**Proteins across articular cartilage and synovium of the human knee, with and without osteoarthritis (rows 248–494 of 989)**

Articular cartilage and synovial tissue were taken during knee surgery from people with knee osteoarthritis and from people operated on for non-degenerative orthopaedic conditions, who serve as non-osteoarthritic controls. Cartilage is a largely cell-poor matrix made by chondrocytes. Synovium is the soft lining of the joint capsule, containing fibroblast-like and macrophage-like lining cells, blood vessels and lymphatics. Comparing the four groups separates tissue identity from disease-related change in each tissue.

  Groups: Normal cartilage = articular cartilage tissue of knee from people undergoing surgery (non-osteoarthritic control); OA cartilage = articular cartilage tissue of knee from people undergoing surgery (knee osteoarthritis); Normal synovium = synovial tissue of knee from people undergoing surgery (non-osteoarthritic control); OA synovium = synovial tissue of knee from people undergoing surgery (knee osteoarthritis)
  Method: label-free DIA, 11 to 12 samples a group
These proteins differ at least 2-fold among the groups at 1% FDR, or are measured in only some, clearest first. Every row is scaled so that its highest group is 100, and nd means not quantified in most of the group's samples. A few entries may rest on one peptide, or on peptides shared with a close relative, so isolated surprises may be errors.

| symbol | description | Normal cartilage | OA cartilage | Normal synovium | OA synovium |
| --- | --- | --- | --- | --- | --- |
| NDUFS8 | NADH dehydrogenase [ubiquinone] iron-sulfur protein 8, mitochondrial | 43 | 34 | 100 | 85 |
| CFH | Complement factor H | 99 | 100 | 40 | 29 |
| PON3 | Serum paraoxonase/lactonase 3 | 100 | 91 | 47 | 26 |
| FAM210B | Protein FAM210B, mitochondrial | 32 | 35 | 55 | 100 |
| ASPN | Asporin | 22 | 22 | 100 | 22 |
| WIPF1 | WAS/WASL-interacting protein family member 1 | 81 | 100 | 53 | 26 |
| STEAP3 | Metalloreductase STEAP3 | 79 | 100 | 33 | 53 |
| IGLL1 | Immunoglobulin lambda-like polypeptide 1 | 65 | 100 | 32 | 17 |
| CFP | Properdin | 100 | 55 | 28 | 22 |
| SERPINA6 | Corticosteroid-binding globulin | 100 | 87 | 51 | 26 |
| CYBA | Cytochrome b-245 light chain | 37 | 37 | 75 | 100 |
| SERPING1 | Plasma protease C1 inhibitor | 89 | 100 | 37 | 26 |
| SERPINA4 | Kallistatin | 100 | 93 | 47 | 30 |
| MSR1 | Macrophage scavenger receptor types I and II | 28 | 31 | 61 | 100 |
| IGHV3-15 | Immunoglobulin heavy variable 3-15 | 88 | 100 | 35 | 25 |
| CHST3 | Carbohydrate sulfotransferase 3 | 90 | 100 | 26 | 27 |
| IGKV1-16 | Immunoglobulin kappa variable 1-16 | 80 | 100 | 39 | 21 |
| DPP4 | Dipeptidyl peptidase 4 | 46 | 45 | 100 | 22 |
| PON1 | Serum paraoxonase/arylesterase 1 | 100 | 87 | 41 | 26 |
| MARCKSL1 | MARCKS-related protein | 94 | 100 | 34 | 30 |
| IFI30 | Gamma-interferon-inducible lysosomal thiol reductase | 13 | 15 | 17 | 100 |
| OLFML3 | Olfactomedin-like protein 3 | 100 | 92 | 90 | 30 |
| PSMB9 | Proteasome subunit beta type-9 | 40 | 34 | 60 | 100 |
| ADD3 | Gamma-adducin | 46 | 41 | 100 | 68 |
| ISYNA1 | Inositol-3-phosphate synthase 1 | 100 | 70 | 49 | 34 |
| STK26 | Serine/threonine-protein kinase 26 | 77 | 100 | 41 | 37 |
| FBLN2 | Fibulin-2 | 27 | 28 | 100 | 19 |
| S100B | Protein S100-B | 100 | 99 | 44 | 22 |
| ENSA | Alpha-endosulfine | 100 | 82 | 25 | nd |
| FGFR1 | Fibroblast growth factor receptor 1 | 100 | 98 | 50 | 43 |
| SERPINA3 | Alpha-1-antichymotrypsin | 100 | 98 | 35 | 24 |
| OLFML1 | Olfactomedin-like protein 1 | 40 | 36 | 100 | 20 |
| C7 | Complement component C7 | 84 | 100 | 34 | 24 |
| COL11A1 | Collagen alpha-1(XI) chain | 89 | 100 | 19 | nd |
| VAMP8 | Vesicle-associated membrane protein 8 | 39 | 46 | 66 | 100 |
| APOA1 | Apolipoprotein A-I | 78 | 100 | 37 | 26 |
| SVEP1 | Sushi, von Willebrand factor type A, EGF and pentraxin domain-containing protein 1 | 83 | 100 | 49 | 32 |
| MYOF | Myoferlin | 39 | 44 | 100 | 86 |
| IGHM | Immunoglobulin heavy constant mu | 81 | 100 | 41 | 21 |
| YWHAH | 14-3-3 protein eta | 44 | 44 | 74 | 100 |
| CD36 | Platelet glycoprotein 4 | 100 | 61 | 68 | 15 |
| A2M | Alpha-2-macroglobulin | 94 | 100 | 42 | 25 |
| STON1 | Stonin-1 | 99 | 100 | 54 | 45 |
| LTBP2 | Latent-transforming growth factor beta-binding protein 2 | 100 | 86 | 93 | 26 |
| CTH | Cystathionine gamma-lyase | 100 | 74 | 44 | 34 |
| DAPK2 | Death-associated protein kinase 2 | 82 | 100 | 38 | 30 |
| APOC4 | Apolipoprotein C-IV | 60 | 100 | 33 | 23 |
| VIT | Vitrin | 100 | 53 | 57 | 19 |
| SUSD5 | Sushi domain-containing protein 5 | 100 | 89 | 48 | 26 |
| SPON1 | Spondin-1 | 100 | 88 | 82 | 30 |
| MFAP4 | Microfibril-associated glycoprotein 4 | 24 | 38 | 100 | 26 |
| APOC3 | Apolipoprotein C-III | 63 | 100 | 26 | 27 |
| F13B | Coagulation factor XIII B chain | 79 | 100 | 34 | 25 |
| MYH11 | Myosin-11 | 21 | 20 | 100 | 65 |
| IGLV2-23 | Immunoglobulin lambda variable 2-23 | 100 | 92 | 65 | 25 |
| C1QC | Complement C1q subcomponent subunit C | 100 | 95 | 40 | 25 |
| HMGN1 | Non-histone chromosomal protein HMG-14 | 81 | 100 | 37 | 25 |
| MTSS2 | Protein MTSS 2 | 88 | 100 | 33 | 32 |
| NEO1 | Neogenin | 100 | 75 | 44 | 45 |
| STAB1 | Stabilin-1 | 48 | 43 | 100 | 100 |
| GPLD1 | Phosphatidylinositol-glycan-specific phospholipase D | 96 | 100 | 42 | 31 |
| IQGAP2 | Ras GTPase-activating-like protein IQGAP2 | 46 | 43 | 100 | 99 |
| LOXL1 | Lysyl oxidase homolog 1 | 36 | 100 | 79 | 21 |
| APOE | Apolipoprotein E | 93 | 100 | 28 | 20 |
| IGHV3-74 | Immunoglobulin heavy variable 3-74 | 76 | 100 | 42 | 25 |
| CPN1 | Carboxypeptidase N catalytic chain | 100 | 73 | 45 | 29 |
| IGLV3-19 | Immunoglobulin lambda variable 3-19 | 100 | 89 | 51 | 27 |
| S100A4 | Protein S100-A4 | 36 | 39 | 84 | 100 |
| ARHGDIB | Rho GDP-dissociation inhibitor 2 | 41 | 47 | 69 | 100 |
| FETUB | Fetuin-B | 100 | 77 | 38 | 25 |
| C3 | Complement C3 | 75 | 100 | 36 | 27 |
| ATRN | Attractin | 89 | 100 | 41 | 28 |
| ITGA2 | Integrin alpha-2 | 100 | 69 | 57 | 32 |
| IGHV1-69 | Immunoglobulin heavy variable 1-69 | 100 | 87 | 43 | 30 |
| BCHE | Cholinesterase | 91 | 100 | 43 | 27 |
| LOXL3 | Lysyl oxidase homolog 3 | 94 | 100 | 30 | 21 |
| MAMDC2 | MAM domain-containing protein 2 | 100 | 78 | 38 | 21 |
| COL3A1 | Collagen alpha-1(III) chain | 93 | 100 | 39 | 26 |
| GRB2 | Growth factor receptor-bound protein 2 | 41 | 45 | 66 | 100 |
| CNN2 | Calponin-2 | 100 | 98 | 38 | 37 |
| DHRS7 | Dehydrogenase/reductase SDR family member 7 | 46 | 50 | 95 | 100 |
| LIPE | Hormone-sensitive lipase | 100 | 67 | 59 | 11 |
| EPHA2 | Ephrin type-A receptor 2 | 96 | 100 | 61 | 38 |
| LGALS3 | Galectin-3 | 46 | 35 | 89 | 100 |
| ATP5ME | ATP synthase F(0) complex subunit e, mitochondrial | 50 | 32 | 21 | 100 |
| IGHV1-18 | Immunoglobulin heavy variable 1-18 | 84 | 100 | 41 | 25 |
| CACNA2D1 | Voltage-dependent calcium channel subunit alpha-2/delta-1 | 100 | 68 | 42 | 29 |
| ATP5IF1 | ATPase inhibitor, mitochondrial | 35 | 36 | 53 | 100 |
| PDLIM2 | PDZ and LIM domain protein 2 | 100 | 83 | 48 | 40 |
| CYP1B1 | Cytochrome P450 1B1 | 21 | 28 | 36 | 100 |
| SYNE3 | Nesprin-3 | 41 | 43 | 97 | 100 |
| NPC2 | NPC intracellular cholesterol transporter 2 | 47 | 42 | 62 | 100 |
| IGKV1D-16 | Immunoglobulin kappa variable 1D-16 | 100 | 93 | 41 | 28 |
| TMEM119 | Transmembrane protein 119 | 91 | 100 | 45 | 28 |
| IGHA1 | Immunoglobulin heavy constant alpha 1 | 96 | 100 | 44 | 24 |
| THBS3 | Thrombospondin-3 | 100 | 78 | 51 | 20 |
| SELENOP | Selenoprotein P | 100 | 78 | 42 | 25 |
| MAP1B | Microtubule-associated protein 1B | 93 | 100 | 81 | 30 |
| FCGRT | IgG receptor FcRn large subunit p51 | 45 | 40 | 80 | 100 |
| BID | BH3-interacting domain death agonist | 22 | 32 | 38 | 100 |
| RECQL | ATP-dependent DNA helicase Q1 | 45 | 45 | 87 | 100 |
| GALE | UDP-glucose 4-epimerase | 95 | 100 | 39 | 45 |
| C8G | Complement component C8 gamma chain | 100 | 91 | 44 | 27 |
| CSAD | Cysteine sulfinic acid decarboxylase | 87 | 100 | 48 | 28 |
| LIMCH1 | LIM and calponin homology domains-containing protein 1 | 100 | 99 | 64 | 37 |
| SFRP4 | Secreted frizzled-related protein 4 | 100 | 100 | 43 | 23 |
| MMP2 | 72 kDa type IV collagenase | 72 | 100 | 52 | 20 |
| OAF | Out at first protein homolog | 100 | 74 | 35 | 25 |
| ITGAM | Integrin alpha-M | 36 | 39 | 63 | 100 |
| CPXM2 | Inactive carboxypeptidase-like protein X2 | 100 | 68 | 81 | 29 |
| TP53I11 | Tumor protein p53-inducible protein 11 | 100 | 95 | 40 | 49 |
| MST1 | Hepatocyte growth factor-like protein | 100 | 85 | 39 | 28 |
| GMDS | GDP-mannose 4,6 dehydratase | 100 | 78 | 45 | 63 |
| ITGA1 | Integrin alpha-1 | 100 | 51 | 38 | 25 |
| TYMP | Thymidine phosphorylase | 36 | 33 | 68 | 100 |
| AQP1 | Aquaporin-1 | 37 | 32 | 100 | 58 |
| CYCS | Cytochrome c | 36 | 20 | 65 | 100 |
| TES | Testin | 43 | 45 | 88 | 100 |
| GPC6 | Glypican-6 | 100 | 90 | 41 | 38 |
| NECAP2 | Adaptin ear-binding coat-associated protein 2 | 46 | 48 | 68 | 100 |
| IGHV5-51 | Immunoglobulin heavy variable 5-51 | 73 | 100 | 41 | 29 |
| IGKV2-28/IGKV2D-28 | Immunoglobulin kappa variable 2-28 | 85 | 100 | 43 | 27 |
| SCARF2 | Scavenger receptor class F member 2 | 100 | 94 | 52 | 33 |
| SLC38A10 | Solute carrier family 38 member 10 | 100 | 95 | 58 | 43 |
| C4orf36 | Uncharacterized protein C4orf36 | 35 | 46 | 72 | 100 |
| LTBP4 | Latent-transforming growth factor beta-binding protein 4 | 46 | 60 | 100 | 30 |
| PRDX4 | Peroxiredoxin-4 | 85 | 100 | 55 | 39 |
| IGHV1-8 | Immunoglobulin heavy variable 1-8 | 71 | 100 | 34 | 30 |
| RENBP | N-acylglucosamine 2-epimerase | 43 | 45 | 71 | 100 |
| RAB32 | Ras-related protein Rab-32 | 48 | 50 | 82 | 100 |
| ECM1 | Extracellular matrix protein 1 | 100 | 88 | 27 | 26 |
| IGLV7-46 | Immunoglobulin lambda variable 7-46 | 70 | 100 | 39 | 24 |
| IL17D | Interleukin-17D | 100 | 79 | 31 | 17 |
| IGLV1-51 | Immunoglobulin lambda variable 1-51 | 100 | 87 | 54 | 25 |
| LBP | Lipopolysaccharide-binding protein | 88 | 100 | 29 | 23 |
| GYG2 | Glycogenin-2 | 100 | 83 | 49 | 22 |
| IGKV2-29 | Immunoglobulin kappa variable 2-29 | 80 | 100 | 37 | 23 |
| TMEM263 | Transmembrane protein 263 | 98 | 100 | 40 | 46 |
| RPL22 | Large ribosomal subunit protein eL22 | 41 | 42 | 76 | 100 |
| KYNU | Kynureninase | 34 | 37 | 50 | 100 |
| NTN1 | Netrin-1 | 38 | 100 | 19 | 15 |
| IGHV3-64D | Immunoglobulin heavy variable 3-64D | 79 | 100 | 35 | 29 |
| CTSD | Cathepsin D | 31 | 20 | 35 | 100 |
| TMEM150C | Transmembrane protein 150C | 95 | 100 | 40 | 32 |
| DMTN | Dematin | 83 | 100 | 47 | 19 |
| NRM | Nurim | 40 | 51 | 100 | 95 |
| ADGRL2 | Adhesion G protein-coupled receptor L2 | 100 | 91 | 48 | 48 |
| C2 | Complement C2 | 100 | 74 | 39 | 29 |
| ADGRA2 | Adhesion G protein-coupled receptor A2 | 100 | 96 | 77 | 32 |
| CNDP1 | Beta-Ala-His dipeptidase | 100 | 68 | 46 | 27 |
| FCGR2B | Low affinity immunoglobulin gamma Fc region receptor II-b | 35 | 43 | 100 | 89 |
| GC | Vitamin D-binding protein | 97 | 100 | 38 | 35 |
| KLKB1 | Plasma kallikrein | 100 | 95 | 44 | 31 |
| SULF2 | Extracellular sulfatase Sulf-2 | 100 | 50 | 21 | 25 |
| AP2M1 | AP-2 complex subunit mu | 46 | 50 | 82 | 100 |
| FOLR2 | Folate receptor beta | 32 | 33 | 84 | 100 |
| BPGM | Bisphosphoglycerate mutase | 73 | 100 | 28 | 24 |
| LRRC17 | Leucine-rich repeat-containing protein 17 | 36 | 37 | 100 | 23 |
| CDH2 | Cadherin-2 | 99 | 100 | 34 | 40 |
| MRAS | Ras-related protein M-Ras | 100 | 97 | 48 | 29 |
| GCHFR | GTP cyclohydrolase 1 feedback regulatory protein | 29 | 27 | 38 | 100 |
| SHBG | Sex hormone-binding globulin | 79 | 100 | 39 | 24 |
| CFB | Complement factor B | 100 | 92 | 41 | 31 |
| APOB | Apolipoprotein B-100 | 80 | 100 | 37 | 28 |
| PGM5 | Phosphoglucomutase-like protein 5 | 33 | 38 | 100 | 66 |
| DPYSL2 | Dihydropyrimidinase-related protein 2 | 49 | 50 | 100 | 92 |
| THBS2 | Thrombospondin-2 | 100 | 94 | 85 | 26 |
| HGFAC | Hepatocyte growth factor activator serine protease | 96 | 100 | 49 | 31 |
| TXN | Thioredoxin | 34 | 26 | 60 | 100 |
| SYNGR2 | Synaptogyrin-2 | 43 | 52 | 91 | 100 |
| SMPD1 | Sphingomyelin phosphodiesterase | 81 | 100 | 51 | 46 |
| C1RL | Complement C1r subcomponent-like protein | 100 | 94 | 43 | 31 |
| SNCA | Alpha-synuclein | 100 | 92 | 24 | 40 |
| CLTA | Clathrin light chain A | 48 | 36 | 79 | 100 |
| YAP1 | Transcriptional coactivator YAP1 | 96 | 100 | 63 | 39 |
| EPDR1 | Mammalian ependymin-related protein 1 | 100 | 91 | 65 | 27 |
| SUN1 | SUN domain-containing protein 1 | 46 | 44 | 100 | 84 |
| IGHV3-38 | Probable non-functional immunoglobulin heavy variable 3-38 | 84 | 100 | 47 | 28 |
| IGHV1-46 | Immunoglobulin heavy variable 1-46 | 91 | 100 | 53 | 32 |
| MMP19 | Matrix metalloproteinase-19 | 100 | 45 | 20 | 17 |
| KNG1 | Kininogen-1 | 97 | 100 | 49 | 34 |
| QSOX1 | Sulfhydryl oxidase 1 | 92 | 100 | 40 | 33 |
| LYVE1 | Lymphatic vessel endothelial hyaluronic acid receptor 1 | 34 | 34 | 100 | 60 |
| C8B | Complement component C8 beta chain | 100 | 85 | 46 | 31 |
| ALDOC | Fructose-bisphosphate aldolase C | 100 | 74 | 40 | 44 |
| FAM168B | Myelin-associated neurite-outgrowth inhibitor | 47 | 100 | 76 | 21 |
| PI16 | Peptidase inhibitor 16 | 48 | 32 | 100 | 23 |
| SERPINE1 | Plasminogen activator inhibitor 1 | 45 | 100 | 37 | 17 |
| CPN2 | Carboxypeptidase N subunit 2 | 100 | 94 | 45 | 32 |
| RPS21 | Small ribosomal subunit protein eS21 | 41 | 39 | 73 | 100 |
| ACP2 | Lysosomal acid phosphatase | 36 | 38 | 51 | 100 |
| SNX2 | Sorting nexin-2 | 50 | 47 | 78 | 100 |
| FCGBP | IgGFc-binding protein | 77 | 100 | 36 | 30 |
| OTUD7B | OTU domain-containing protein 7B | 100 | 93 | 66 | 46 |
| NDUFA4 | Cytochrome c oxidase subunit NDUFA4 | 38 | 38 | 100 | 97 |
| NGEF | Ephexin-1 | 69 | 100 | 32 | 26 |
| CYP4X1 | Cytochrome P450 4X1 | 67 | 100 | 46 | 28 |
| DBN1 | Drebrin | 38 | 43 | 100 | 38 |
| PDLIM3 | PDZ and LIM domain protein 3 | 31 | 31 | 100 | 51 |
| UXS1 | UDP-glucuronic acid decarboxylase 1 | 63 | 100 | 48 | 32 |
| IGLV4-69 | Immunoglobulin lambda variable 4-69 | 74 | 100 | 53 | 30 |
| SLC1A4 | Neutral amino acid transporter A | 77 | 100 | 35 | 30 |
| HSPB8 | Heat shock protein beta-8 | 42 | 43 | 100 | 51 |
| STING1 | Stimulator of interferon genes protein | 37 | 53 | 84 | 100 |
| ITGB2 | Integrin beta-2 | 40 | 41 | 62 | 100 |
| SERPIND1 | Heparin cofactor 2 | 87 | 100 | 51 | 30 |
| IGHV6-1 | Immunoglobulin heavy variable 6-1 | 71 | 100 | 38 | 29 |
| IGKV3D-20 | Immunoglobulin kappa variable 3D-20 | 100 | 96 | 51 | 31 |
| CD34 | Hematopoietic progenitor cell antigen CD34 | 23 | 23 | 100 | 47 |
| S100A6 | Protein S100-A6 | 45 | 38 | 100 | 84 |
| LRRC15 | Leucine-rich repeat-containing protein 15 | 100 | 89 | 44 | 29 |
| SNX29 | Sorting nexin-29 | 46 | 67 | 81 | 100 |
| ST3GAL6 | Type 2 lactosamine alpha-2,3-sialyltransferase | 67 | 100 | 46 | 34 |
| HMCN1 | Hemicentin-1 | 42 | 53 | 100 | 28 |
| LMOD1 | Leiomodin-1 | 31 | 44 | 100 | 76 |
| C8A | Complement component C8 alpha chain | 100 | 82 | 46 | 30 |
| SNX27 | Sorting nexin-27 | 50 | 58 | 86 | 100 |
| IFI16 | Gamma-interferon-inducible protein 16 | 48 | 45 | 81 | 100 |
| PDGFD | Platelet-derived growth factor D | 71 | 100 | 37 | 24 |
| FMNL1 | Formin-like protein 1 | 42 | 44 | 65 | 100 |
| FBLIM1 | Filamin-binding LIM protein 1 | 100 | 80 | 57 | 38 |
| LMNA | Prelamin-A/C | 51 | 41 | 100 | 84 |
| LVRN | Aminopeptidase Q | 100 | 93 | 43 | 29 |
| RBP7 | Retinoid-binding protein 7 | 92 | 100 | 55 | 29 |
| IGHV1-3 | Immunoglobulin heavy variable 1-3 | 61 | 100 | 37 | 27 |
| HSPB6 | Heat shock protein beta-6 | 32 | 27 | 100 | 29 |
| SQOR | Sulfide:quinone oxidoreductase, mitochondrial | 48 | 47 | 95 | 100 |
| FAM20C | Extracellular serine/threonine protein kinase FAM20C | 89 | 100 | 45 | 42 |
| DBI | Acyl-CoA-binding protein | 94 | 100 | 45 | 53 |
| IGKV1D-33/IGKV1-33 | Immunoglobulin kappa variable 1D-33 | 97 | 100 | 62 | 23 |
| AHNAK2 | Protein AHNAK2 | 34 | 32 | 100 | 30 |
| CETP | Cholesteryl ester transfer protein | 81 | 100 | 40 | 26 |
| MXRA8 | Matrix remodeling-associated protein 8 | 100 | 96 | 71 | 46 |
| SLC1A5 | Neutral amino acid transporter B(0) | 85 | 100 | 40 | 36 |
| IGLV1-40 | Immunoglobulin lambda variable 1-40 | 100 | 92 | 76 | 30 |
| FBLN5 | Fibulin-5 | 28 | 67 | 100 | 24 |
| ITIH1 | Inter-alpha-trypsin inhibitor heavy chain H1 | 100 | 87 | 41 | 30 |
| FCGR2A | Low affinity immunoglobulin gamma Fc region receptor II-a | 41 | 45 | 82 | 100 |
| TINAGL1 | Tubulointerstitial nephritis antigen-like | 100 | 85 | 84 | 20 |
| CHI3L2 | Chitinase-3-like protein 2 | 100 | 95 | 43 | 27 |
| PTGDS | Prostaglandin-H2 D-isomerase | 100 | 55 | 37 | 29 |
| AP1S2 | AP-1 complex subunit sigma-2 | 48 | 54 | 89 | 100 |
| MASP1 | Mannan-binding lectin serine protease 1 | 100 | 100 | 51 | 34 |
| HRG | Histidine-rich glycoprotein | 100 | 87 | 44 | 28 |
| VAV1 | Proto-oncogene vav | 47 | 53 | 64 | 100 |
| TMEM176B | Transmembrane protein 176B | 37 | 47 | 63 | 100 |
| IGKV1-5 | Immunoglobulin kappa variable 1-5 | 90 | 100 | 47 | 29 |